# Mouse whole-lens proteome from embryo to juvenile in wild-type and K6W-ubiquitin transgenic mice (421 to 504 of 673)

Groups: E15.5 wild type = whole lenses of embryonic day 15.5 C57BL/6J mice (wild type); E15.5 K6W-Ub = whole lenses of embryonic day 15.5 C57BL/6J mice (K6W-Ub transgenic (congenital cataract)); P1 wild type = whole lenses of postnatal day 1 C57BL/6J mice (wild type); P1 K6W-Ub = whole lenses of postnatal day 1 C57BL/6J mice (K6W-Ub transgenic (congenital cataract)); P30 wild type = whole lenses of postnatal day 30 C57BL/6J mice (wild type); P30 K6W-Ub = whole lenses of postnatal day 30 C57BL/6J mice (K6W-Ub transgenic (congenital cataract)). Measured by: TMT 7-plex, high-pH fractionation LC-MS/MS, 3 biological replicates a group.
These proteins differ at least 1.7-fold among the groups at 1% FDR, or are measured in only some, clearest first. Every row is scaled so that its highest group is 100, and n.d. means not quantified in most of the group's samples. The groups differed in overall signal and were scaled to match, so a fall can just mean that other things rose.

gene name	protein	E15.5 wild type	E15.5 K6W-Ub	P1 wild type	P1 K6W-Ub	P30 wild type	P30 K6W-Ub
Snrpc	U1 small nuclear ribonucleoprotein C	98	100	76	69	52	66
Hprt1	Hypoxanthine-guanine phosphoribosyltransferase	55	55	62	78	70	100
Abat	4-aminobutyrate aminotransferase, mitochondrial	49	45	48	50	56	100
Gnpda2	Glucosamine-6-phosphate deaminase 2	52	53	58	65	93	100
Sfrp1	Secreted frizzled-related protein 1	52	49	82	79	100	100
Fam107b	Protein FAM107B	58	54	56	53	86	100
Txnrd2/Txnrd1	Thioredoxin reductase 2, mitochondrial	97	100	87	88	52	63
Phpt1	14 kDa phosphohistidine phosphatase	65	52	81	69	100	85
Matr3	Matrin-3	86	100	69	79	58	53
Scd2	Stearoyl-CoA desaturase 2	48	47	50	63	61	100
Tbcd	Tubulin-specific chaperone D	54	53	76	74	100	91
Gss	Glutathione synthetase	56	48	93	89	88	100
Mtdh	Protein LYRIC	100	92	67	79	59	54
Sltm	SAFB-like transcription modulator	79	100	62	83	54	52
Sfpq	Splicing factor, proline- and glutamine-rich	82	100	61	65	54	46
Psmb5	Proteasome subunit beta type-5	52	47	74	75	100	87
Ddx3x	ATP-dependent RNA helicase DDX3X	92	100	83	77	68	50
Gusb	Beta-glucuronidase	71	74	78	100	57	74
Ptpn11	Tyrosine-protein phosphatase non-receptor type 11	56	59	67	66	92	100
Prdx6	Peroxiredoxin-6	56	63	48	55	62	100
Psmb3	Proteasome subunit beta type-3	53	48	74	79	97	100
Rpl26	Large ribosomal subunit protein uL24	88	89	100	76	71	45
Nnt	NAD(P) transhydrogenase, mitochondrial	42	63	35	100	55	71
Guk1	Guanylate kinase	45	42	60	59	100	90
Tst	Thiosulfate sulfurtransferase	52	50	54	66	100	91
Rrm1	Ribonucleoside-diphosphate reductase large subunit	100	97	49	48	72	59
Hint1	Adenosine 5'-monophosphoramidase HINT1	66	57	71	62	100	87
Ddx39b/Ddx39a	Spliceosome RNA helicase Ddx39b	85	100	70	81	55	64
Suclg2	Succinate--CoA ligase [GDP-forming] subunit beta, mitochondrial	96	100	71	78	50	53
Psme4	Proteasome activator complex subunit 4	57	53	93	82	100	90
Ndufb11	NADH dehydrogenase [ubiquinone] 1 beta subcomplex subunit 11, mitochondrial	55	49	72	58	92	100
Pds5a/Pds5b	Sister chromatid cohesion protein PDS5 homolog A	87	100	60	73	57	56
Cfdp1	Craniofacial development protein 1	92	100	44	58	56	54
Rab5a	Ras-related protein Rab-5A	52	54	70	64	100	82
Nolc1	Nucleolar and coiled-body phosphoprotein 1	100	93	51	63	59	48
Mfge8	Lactadherin	50	63	48	70	69	100
Ttc4	Tetratricopeptide repeat protein 4	100	82	86	78	51	56
Rps3a	Small ribosomal subunit protein eS1	100	99	82	78	65	52
Tcof1	Treacle protein	100	91	57	67	52	68
Add2	Beta-adducin	58	56	89	74	100	90
Tpm1	Tropomyosin alpha-1 chain	47	57	45	53	77	100
Ctsb	Cathepsin B	68	84	69	100	39	85
Eps15	Epidermal growth factor receptor substrate 15	54	54	70	66	100	79
Prmt3	Protein arginine N-methyltransferase 3	40	41	42	36	100	82
Hnrnpd	Heterogeneous nuclear ribonucleoprotein D0	100	92	76	81	53	59
Prxl2b	Prostamide/prostaglandin F synthase	61	50	47	51	100	96
Srp14	Signal recognition particle 14 kDa protein	100	99	84	89	57	67
Akap8	A-kinase anchor protein 8	100	98	61	65	70	56
Pogz	Pogo transposable element with ZNF domain	93	100	61	83	53	41
Aldoa	Fructose-bisphosphate aldolase A	52	53	80	100	56	72
Lig1	DNA ligase 1	99	100	49	55	67	78
Mydgf	Myeloid-derived growth factor	79	74	100	93	51	52
Optn	Optineurin	86	56	100	69	73	72
Fkbp5	Peptidyl-prolyl cis-trans isomerase FKBP5	85	100	75	79	54	58
Tomm20	Mitochondrial import receptor subunit TOM20 homolog	92	100	71	91	48	50
Brd3	Bromodomain-containing protein 3	93	100	56	71	50	60
Npc2	NPC intracellular cholesterol transporter 2	84	88	72	100	53	59
Gns	N-acetylglucosamine-6-sulfatase	87	91	74	100	56	60
Cyfip2	Cytoplasmic FMR1-interacting protein 2	55	60	75	62	100	83
Plec	Plectin	56	58	55	100	70	67
Sms	Spermine synthase	53	52	85	65	100	94
Nek9	Serine/threonine-protein kinase Nek9	56	51	63	52	100	61
Anp32e	Acidic leucine-rich nuclear phosphoprotein 32 family member E	84	100	58	71	47	60
Timm13	Mitochondrial import inner membrane translocase subunit Tim13	66	65	54	52	76	100
Tmod1/Tmod2/Tmod3	Tropomodulin-1	51	52	66	63	81	100
Srsf4/Srsf6/Srsf5	Serine/arginine-rich splicing factor 4	98	100	77	79	55	48
Npl	N-acetylneuraminate lyase	64	55	100	98	79	94
Hspg2	Basement membrane-specific heparan sulfate proteoglycan core protein	45	49	43	57	61	100
Trir	Telomerase RNA component interacting RNase	100	93	56	63	58	59
Herc4	Probable E3 ubiquitin-protein ligase HERC4	65	53	100	69	75	73
Lims1	LIM and senescent cell antigen-like-containing domain protein 1	55	60	59	57	94	100
Dlst	Dihydrolipoyllysine-residue succinyltransferase component of 2-oxoglutarate dehydrogenase complex, mitochondrial	92	100	74	89	53	61
Mien1	Migration and invasion enhancer 1	61	53	69	62	100	80
Nucks1	Nuclear ubiquitous casein and cyclin-dependent kinase substrate 1	100	86	62	84	46	50
Hmgn5	High mobility group nucleosome-binding domain-containing protein 5	55	65	44	61	67	100
Cherp	Calcium homeostasis endoplasmic reticulum protein	91	100	68	85	51	67
Drg1	Developmentally-regulated GTP-binding protein 1	100	100	89	93	58	55
Sptb	Spectrin beta chain, erythrocytic	54	57	67	69	100	79
Rps10	Small ribosomal subunit protein eS10	100	92	92	82	55	64
Dohh	Deoxyhypusine hydroxylase	61	53	67	60	100	78
Sqstm1	Sequestosome-1	43	51	47	100	82	72
Pla2g7	Platelet-activating factor acetylhydrolase	63	72	86	100	48	79
Ppm1f	Protein phosphatase 1F	55	49	80	60	86	100
Nek7	Serine/threonine-protein kinase Nek7	54	54	69	63	100	87